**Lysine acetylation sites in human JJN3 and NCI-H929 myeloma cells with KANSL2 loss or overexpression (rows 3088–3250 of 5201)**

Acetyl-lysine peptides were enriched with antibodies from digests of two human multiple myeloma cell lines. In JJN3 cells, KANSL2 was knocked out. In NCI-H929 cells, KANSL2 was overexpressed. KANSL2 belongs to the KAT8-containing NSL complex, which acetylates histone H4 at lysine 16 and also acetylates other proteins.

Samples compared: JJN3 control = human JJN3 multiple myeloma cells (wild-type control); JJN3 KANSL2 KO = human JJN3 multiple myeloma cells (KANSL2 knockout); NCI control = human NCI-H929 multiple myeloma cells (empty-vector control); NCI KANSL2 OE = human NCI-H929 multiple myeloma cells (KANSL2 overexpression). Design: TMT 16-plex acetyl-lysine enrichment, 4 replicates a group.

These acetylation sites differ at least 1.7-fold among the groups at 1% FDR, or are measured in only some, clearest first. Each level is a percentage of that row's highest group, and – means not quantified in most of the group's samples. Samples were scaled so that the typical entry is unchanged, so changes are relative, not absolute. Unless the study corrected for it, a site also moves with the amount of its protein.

| symbol | site | accession | description | JJN3 control | JJN3 KANSL2 KO | NCI control | NCI KANSL2 OE |
| --- | --- | --- | --- | --- | --- | --- | --- |
| SPTBN1 | K401 | Q01082 | Spectrin beta chain, non-erythrocytic 1 | 44 | 44 | 100 | 85 |
| ANKRD62 | K898 | A6NC57 | Ankyrin repeat domain-containing protein 62 | 85 | 100 | 47 | 47 |
| GLUD1 | K545 | P00367 | Glutamate dehydrogenase 1, mitochondrial | 100 | 84 | 48 | 46 |
| ASCC3 | K1399 | Q8N3C0 | Activating signal cointegrator 1 complex subunit 3 | 57 | 52 | 100 | 87 |
| TPD52L2 | K70 | O43399 | Tumor protein D54 | 42 | 44 | 100 | 80 |
| NAA35 | K44 | Q5VZE5 | N-alpha-acetyltransferase 35, NatC auxiliary subunit | 75 | 100 | 61 | 49 |
| SMEK1 | K642 | G3V5Z3 | Serine/threonine-protein phosphatase 4 regulatory subunit 3A | 83 | 100 | 57 | 53 |
| BRPF3 | K541 | Q9ULD4 | Bromodomain and PHD finger-containing protein 3 | 55 | 45 | 95 | 100 |
| AIFM1 | K109 | O95831 | Apoptosis-inducing factor 1, mitochondrial | 37 | 28 | 100 | 97 |
| MDC1 | K1863 | Q14676 | Mediator of DNA damage checkpoint protein 1 | 100 | 100 | 46 | 48 |
| MASTL | K390 | Q96GX5 | Serine/threonine-protein kinase greatwall | 60 | 44 | 77 | 100 |
| RPRD1A | K133 | Q96P16 | Regulation of nuclear pre-mRNA domain-containing protein 1A | 100 | 78 | 52 | 57 |
| SERBP1 | K102 | Q8NC51 | SERPINE1 mRNA-binding protein 1 | 88 | 100 | 50 | 47 |
| TPI1 | K149 | P60174 | Triosephosphate isomerase | 99 | 100 | 57 | 48 |
| RPL14 | K79 | P50914 | Large ribosomal subunit protein eL14 | 49 | 45 | 97 | 100 |
| RRM2 | K46 | P31350 | Ribonucleoside-diphosphate reductase subunit M2 | 96 | 100 | 47 | 64 |
| AFF1 | K809 | P51825 | AF4/FMR2 family member 1 | 87 | 100 | 47 | 48 |
| USP36 | K661 | Q9P275 | Ubiquitin carboxyl-terminal hydrolase | 89 | 100 | 46 | 54 |
| PSMD7 | K214 | P51665 | 26S proteasome non-ATPase regulatory subunit 7 | 56 | 47 | 81 | 100 |
| SERBP1 | K140 | Q8NC51 | SERPINE1 mRNA-binding protein 1 | 100 | 99 | 53 | 55 |
| RPL34 | K108 | P49207 | Large ribosomal subunit protein eL34 | 38 | 34 | 84 | 100 |
| IARS2 | K322 | Q9NSE4 | Isoleucine--tRNA ligase, mitochondrial | 64 | 46 | 100 | 96 |
| HIBCH | K73 | Q6NVY1 | 3-hydroxyisobutyryl-CoA hydrolase, mitochondrial | 51 | 52 | 100 | 87 |
| SLC25A19 | K275 | Q9HC21 | Mitochondrial thiamine pyrophosphate carrier | 99 | 100 | 49 | 49 |
| PDHA1 | K77 | P08559 | Pyruvate dehydrogenase E1 component subunit alpha, somatic form, mitochondrial | 92 | 100 | 57 | 50 |
| RNF20 | K78 | Q5VTR2 | E3 ubiquitin-protein ligase BRE1A | 68 | 46 | 100 | 91 |
| NUP205 | K1219 | Q92621 | Nuclear pore complex protein Nup205 | 87 | 100 | 59 | 48 |
| LMNB1 | K181 | P20700 | Lamin-B1 | 49 | 55 | 100 | 86 |
| KANSL2 | K67 | Q9H9L4 | KAT8 regulatory NSL complex subunit 2 | 100 | 50 | 53 | 68 |
| SLC25A12/SLC25A13 | K377 | O75746 | Electrogenic aspartate/glutamate antiporter SLC25A12, mitochondrial | 43 | 46 | 100 | 97 |
| P4HA1 | K320 | P13674 | Prolyl 4-hydroxylase subunit alpha-1 | 49 | 43 | 100 | 82 |
| GOT2 | K90 | P00505 | Aspartate aminotransferase, mitochondrial | 100 | 94 | 49 | 51 |
| GPX3 | K144 | P22352 | Glutathione peroxidase 6 | 88 | 37 | 75 | 100 |
| PHF6 | K8 | Q8IWS0 | PHD finger protein 6 | 79 | 41 | 88 | 100 |
| CLIC1 | K131 | O00299 | Chloride intracellular channel protein 1 | 97 | 100 | 60 | 55 |
| PFKL | K726 | P17858 | ATP-dependent 6-phosphofructokinase, liver type | 100 | 87 | 62 | 55 |
| CNP | K162 | P09543 | 2',3'-cyclic-nucleotide 3'-phosphodiesterase | 50 | 49 | 100 | 87 |
| EIF3A | K742 | Q14152 | Eukaryotic translation initiation factor 3 subunit A | 48 | 52 | 100 | 92 |
| RPS5 | K63 | P46782 | 40S ribosomal protein S5 | 38 | 37 | 96 | 100 |
| SLC25A24 | K336 | Q6NUK1 | Mitochondrial adenyl nucleotide antiporter SLC25A24 | 97 | 100 | 54 | 48 |
| RPE | K223 | Q96AT9 | Ribulose-phosphate 3-epimerase | 32 | 39 | 99 | 100 |
| PDHB | K188 | P11177 | Pyruvate dehydrogenase E1 component subunit beta, mitochondrial | 89 | 44 | 100 | 99 |
| SLC25A6 | K105 | P12236 | ADP/ATP translocase 3 | 56 | 52 | 100 | 100 |
| CDC37 | K45 | Q16543 | Hsp90 co-chaperone Cdc37 | 42 | 38 | 98 | 100 |
| SAMD9 | K1461 | Q5K651 | Sterile alpha motif domain-containing protein 9 | 60 | 50 | 89 | 100 |
| HCLS1 | K202 | P14317 | Hematopoietic lineage cell-specific protein | 100 | 70 | 46 | 47 |
| ASMTL | K41 | O95671 | Probable bifunctional dTTP/UTP pyrophosphatase/methyltransferase protein | 99 | 100 | 58 | 51 |
| MANF | K45 | P55145 | Mesencephalic astrocyte-derived neurotrophic factor | 60 | 50 | 95 | 100 |
| MTPAP | K205 | Q9NVV4 | Poly(A) RNA polymerase, mitochondrial | 55 | 47 | 100 | 99 |
| MYH9 | K1014 | P35579 | Myosin-9 | 100 | 97 | 58 | 43 |
| MAP4 | K346 | P27816 | Microtubule-associated protein 4 | 100 | 95 | 35 | 42 |
| INTS12 | K98 | Q96CB8 | Integrator complex subunit 12 | 100 | 86 | 51 | 51 |
| EIF2S1 | K61 | P05198 | Eukaryotic translation initiation factor 2 subunit 1 | 43 | 42 | 100 | 93 |
| HADHA | K350 | P40939 | Trifunctional enzyme subunit alpha, mitochondrial | 53 | 58 | 100 | 80 |
| THOP1 | K45 | P52888 | Thimet oligopeptidase | 46 | 52 | 100 | 93 |
| NUMA1 | K2040 | Q14980 | Nuclear mitotic apparatus protein 1 | 100 | 92 | 49 | 64 |
| SEC13 | K38 | P55735 | Protein SEC13 homolog | 52 | 44 | 100 | 95 |
| ZNF638 | K811 | Q14966 | Zinc finger protein 638 | 57 | 45 | 93 | 100 |
| ATP6V1E1 | K42 | P36543 | V-type proton ATPase subunit E 1 | 55 | 41 | 100 | 96 |
| ZC3H18 | K766 | Q86VM9 | Zinc finger CCCH domain-containing protein 18 | 76 | 100 | 53 | 54 |
| CTCF | K496 | P49711 | Transcriptional repressor CTCF | 40 | 52 | 100 | 95 |
| ALDH1L2 | K886 | Q3SY69 | Mitochondrial 10-formyltetrahydrofolate dehydrogenase | 50 | 48 | 100 | 96 |
| ZNF609 | K84 | O15014 | Zinc finger protein 609 | 76 | 100 | 49 | 48 |
| TBC1D24 | K288 | Q9ULP9 | TBC1 domain family member 24 | 90 | 100 | 57 | 48 |
| IGF2R | K542 | P11717 | Cation-independent mannose-6-phosphate receptor | 45 | 42 | 100 | 81 |
| ANXA6 | K418 | P08133 | Annexin A6 | 100 | 95 | 64 | 48 |
| FIS1 | K116 | Q9Y3D6 | Mitochondrial fission 1 protein | 57 | 45 | 100 | 99 |
| TCOF1 | K31 | Q13428 | Treacle protein | 76 | 100 | 43 | 52 |
| SHMT2 | K469 | P34897 | Serine hydroxymethyltransferase, mitochondrial | 88 | 100 | 51 | 53 |
| ACAT1 | K181 | P24752 | Acetyl-CoA acetyltransferase, mitochondrial | 64 | 51 | 97 | 100 |
| MED17 | K278 | Q9NVC6 | Mediator of RNA polymerase II transcription subunit 17 | 100 | 97 | 57 | 51 |
| SASH1 | K990 | O94885 | SAM and SH3 domain-containing protein 1 | 90 | 100 | 42 | 48 |
| PSMC1 | K429 | P62191 | 26S proteasome regulatory subunit 4 | 50 | 55 | 87 | 100 |
| TRIM33 | K793 | Q9UPN9 | E3 ubiquitin-protein ligase TRIM33 | 68 | 100 | 53 | 64 |
| ARID4B | K1193 | Q4LE39 | AT-rich interactive domain-containing protein 4B | 56 | 100 | 44 | 38 |
| RBM25 | K685 | P49756 | RNA-binding protein 25 | 71 | 100 | 45 | 48 |
| SAE1 | K195 | Q9UBE0 | SUMO-activating enzyme subunit 1 | 93 | 100 | 56 | 48 |
| SF3A1 | K188 | Q15459 | Splicing factor 3A subunit 1 | 80 | 100 | 50 | 51 |
| FAHD1 | K136 | Q6P587 | Oxaloacetate tautomerase FAHD1, mitochondrial | 66 | 49 | 100 | 81 |
| NUF2 | K264 | Q9BZD4 | Kinetochore protein Nuf2 | 48 | 45 | 82 | 100 |
| HADHB | K291 | P55084 | Trifunctional enzyme subunit beta, mitochondrial | 80 | 100 | 52 | 55 |
| JADE2 | K298 | Q9NQC1 | Protein Jade-2 | 100 | 94 | 55 | 67 |
| RRS1 | K352 | Q15050 | Ribosome biogenesis regulatory protein homolog | 48 | 88 | 87 | 100 |
| MEAF6 | K69 | Q9HAF1 | Chromatin modification-related protein MEAF6 | 80 | 100 | 44 | 50 |
| RPL3 | K148 | P39023 | Large ribosomal subunit protein uL3 | 62 | 52 | 100 | 100 |
| IDH3G | K221 | P51553 | Isocitrate dehydrogenase [NAD] subunit gamma, mitochondrial | 54 | 46 | 100 | 86 |
| PSIP1 | K127 | O75475 | PC4 and SFRS1-interacting protein | 41 | 52 | 100 | 94 |
| NOPCHAP1 | K172 | Q8N5I9 | NOP protein chaperone 1 | 79 | 100 | 52 | 63 |
| PUS3 | K469 | Q9BZE2 | tRNA pseudouridine(38/39) synthase | 100 | 61 | 32 | 36 |
| NUSAP1 | K161 | Q9BXS6 | Nucleolar and spindle-associated protein 1 | 94 | 100 | 45 | 54 |
| PPP6R3 | K821 | Q5H9R7 | Serine/threonine-protein phosphatase 6 regulatory subunit 3 | 100 | 94 | 44 | 41 |
| HSPA4 | K674 | P34932 | Heat shock 70 kDa protein 4 | 53 | 55 | 90 | 100 |
| SEC13 | K207 | P55735 | Protein SEC13 homolog | 45 | 44 | 100 | 95 |
| FEN1 | K354 | P39748 | Flap endonuclease 1 | 59 | 52 | 93 | 100 |
| FASTKD1 | K236 | Q53R41 | FAST kinase domain-containing protein 1, mitochondrial | 52 | 54 | 90 | 100 |
| HSPA9 | K288 | P38646 | Stress-70 protein, mitochondrial | 51 | 60 | 100 | 89 |
| SON | K1706 | P18583 | Protein SON | 100 | 100 | 52 | 63 |
| DNPEP | K33 | Q9ULA0 | Aspartyl aminopeptidase | 58 | 53 | 100 | 92 |
| MESD | K217 | Q14696 | LRP chaperone MESD | 64 | 46 | 100 | 95 |
| EIF2B5 | K693 | Q13144 | Translation initiation factor eIF-2B subunit epsilon | 46 | 37 | 100 | 99 |
| TPX2 | K357 | Q9ULW0 | Targeting protein for Xklp2 | 100 | 96 | 54 | 55 |
| HNRNPK | K461 | P61978 | Heterogeneous nuclear ribonucleoprotein K | 75 | 100 | 44 | 46 |
| EIF4B | K444 | P23588 | Eukaryotic translation initiation factor 4B | 92 | 100 | 50 | 57 |
| HSPA9 | K76 | P38646 | Stress-70 protein, mitochondrial | 51 | 48 | 100 | 90 |
| LAP3 | K45 | P28838 | Cytosol aminopeptidase | 45 | 42 | 100 | 94 |
| DCXR | K171 | Q7Z4W1 | L-xylulose reductase | 100 | 88 | 56 | 43 |
| RNF216 | K425 | Q9NWF9 | E3 ubiquitin-protein ligase RNF216 | 100 | 83 | 50 | 45 |
| CKAP2 | K23 | Q8WWK9 | Cytoskeleton-associated protein 2 | 100 | 69 | 49 | 51 |
| PGK1 | K75 | P00558 | Phosphoglycerate kinase 1 | 54 | 48 | 100 | 84 |
| NCBP1 | K654 | Q09161 | Nuclear cap-binding protein subunit 1 | 53 | 56 | 94 | 100 |
| BRD4 | K685 | O60885 | Bromodomain-containing protein 4 | 90 | 100 | 51 | 59 |
| HSPA8 | K319 | P11142 | Heat shock cognate 71 kDa protein | 54 | 56 | 100 | 97 |
| ZC3H14 | K728 | Q6PJT7 | Zinc finger CCCH domain-containing protein 14 | 100 | 78 | 52 | 55 |
| NNT | K451 | Q13423 | NAD(P) transhydrogenase, mitochondrial | 50 | 38 | 100 | 90 |
| TAF3 | K776 | Q5VWG9 | Transcription initiation factor TFIID subunit 3 | 99 | 100 | 56 | 60 |
| MECP2 | K321 | P51608 | Methyl-CpG-binding protein 2 | 49 | 55 | 100 | 84 |
| SLC7A5 | K19 | Q01650 | Large neutral amino acids transporter small subunit 1 | 41 | 39 | 100 | 89 |
| HCFC1 | K836 | P51610 | Host cell factor 1 | 76 | 100 | 44 | 44 |
| UTP3 | K12 | Q9NQZ2 | Something about silencing protein 10 | 100 | 91 | 47 | 48 |
| ZNF148 | K291 | Q9UQR1 | Zinc finger protein 148 | 100 | 83 | 53 | 48 |
| RNF113A | K276 | O15541 | E3 ubiquitin-protein ligase RNF113A | 43 | 65 | 90 | 100 |
| ALS2 | K533 | Q96Q42 | Alsin | 99 | 100 | 54 | 52 |
| ARCN1 | K233 | P48444 | Coatomer subunit delta | 59 | 42 | 91 | 100 |
| SMC3 | K680 | Q9UQE7 | Structural maintenance of chromosomes protein 3 | 52 | 51 | 100 | 94 |
| NCOR2 | K821 | C9J7T7 | Nuclear receptor corepressor 2 | 100 | 95 | 48 | 56 |
| TPD52 | K102 | P55327 | Tumor protein D52 | 48 | 61 | 100 | 89 |
| RBM12B | K895 | Q8IXT5 | RNA-binding protein 12B | 51 | 45 | 71 | 100 |
| PMS2 | K210 | P54278 | Mismatch repair endonuclease PMS2 | 100 | 84 | 49 | 55 |
| KIF4A | K635 | O95239 | Chromosome-associated kinesin KIF4A | 88 | 100 | 54 | 51 |
| ENO1 | K126 | P06733 | Alpha-enolase | 44 | 43 | 100 | 91 |
| DNAJC21 | K20 | Q5F1R6 | DnaJ homolog subfamily C member 21 | 100 | 97 | 37 | 37 |
| TOR1AIP1 | K248 | Q5JTV8 | Torsin-1A-interacting protein 1 | 45 | 44 | 100 | 85 |
| MBD3 | K141 | O95983 | Methyl-CpG-binding domain protein 3 | 100 | 96 | 52 | 58 |
| ATAD2 | K47 | Q6PL18 | ATPase family AAA domain-containing protein 2 | 100 | 93 | 49 | 43 |
| MECP2 | K210 | P51608 | Methyl-CpG-binding protein 2 | 54 | 47 | 100 | 100 |
| PDIA4 | K141 | P13667 | Protein disulfide-isomerase A4 | 42 | 42 | 91 | 100 |
| RRS1 | K265 | Q15050 | Ribosome biogenesis regulatory protein homolog | 52 | 55 | 100 | 93 |
| LMNB1 | K330 | P20700 | Lamin-B1 | 50 | 45 | 100 | 82 |
| RPL10 | K198 | P27635 | Large ribosomal subunit protein uL16 | 60 | 40 | 89 | 100 |
| FUBP1 | K64 | Q96AE4 | Far upstream element-binding protein 1 | 75 | 100 | 44 | 39 |
| CRAMP1L | K16 | A0A669KBA2 | Protein cramped-like | 96 | 100 | 52 | 66 |
| TMSB4X | K39 | P62328 | Thymosin beta-4 | 89 | 100 | 62 | 36 |
| DSTN | K30 | P60981 | Destrin | 33 | 37 | 100 | 97 |
| MRPL12 | K162 | P52815 | Large ribosomal subunit protein bL12m | 100 | 47 | 69 | 89 |
| THRAP3 | K346 | Q9Y2W1 | Thyroid hormone receptor-associated protein 3 | 100 | 77 | 51 | 47 |
| LARP1 | K1017 | Q6PKG0 | La-related protein 1 | 50 | 60 | 86 | 100 |
| HNRNPD | K161 | Q14103 | Heterogeneous nuclear ribonucleoprotein D0 | 47 | 49 | 100 | 79 |
| NONO | K190 | Q15233 | Non-POU domain-containing octamer-binding protein | 51 | 51 | 86 | 100 |
| NCOR2 | K416 | C9J7T7 | Nuclear receptor corepressor 2 | 100 | 87 | 41 | 61 |
| ACIN1 | K516 | Q9UKV3 | Apoptotic chromatin condensation inducer in the nucleus | 100 | 79 | 47 | 51 |
| NDUFAB1 | K92 | O14561 | Acyl carrier protein, mitochondrial | 100 | 54 | 51 | 59 |
| ARPC5 | K13 | O15511 | Actin-related protein 2/3 complex subunit 5 | 96 | 100 | 25 | 26 |
| WDR43 | K75 | Q15061 | WD repeat-containing protein 43 | 70 | 100 | 43 | 51 |
| NOPCHAP1 | K182 | Q8N5I9 | NOP protein chaperone 1 | 87 | 100 | 48 | 57 |
| MRPS31 | K92 | Q92665 | Small ribosomal subunit protein mS31 | 41 | 35 | 75 | 100 |
| NKTR | K1258 | P30414 | NK-tumor recognition protein | 96 | 100 | 59 | 53 |
| XNDC1N | K41 | Q6ZNB5 | XRCC1 N-terminal domain containing 1, N-terminal like | 100 | 70 | 35 | 41 |
| USP7 | K1096 | Q93009 | Ubiquitin carboxyl-terminal hydrolase 7 | 100 | 90 | 46 | 53 |
| KMT2B | K852 | Q9UMN6 | Histone-lysine N-methyltransferase 2B | 100 | 81 | 51 | 53 |
| WDR33 | K46 | Q9C0J8 | pre-mRNA 3' end processing protein WDR33 | 60 | 100 | 52 | 53 |
| H1-5 | K17 | P16401 | Histone H1.5 | 100 | 97 | 52 | 50 |
| WIZ | K1356 | O95785 | Protein Wiz | 100 | 98 | 55 | 63 |
| JARID2 | K323 | Q92833 | Protein Jumonji | 90 | 100 | 46 | 60 |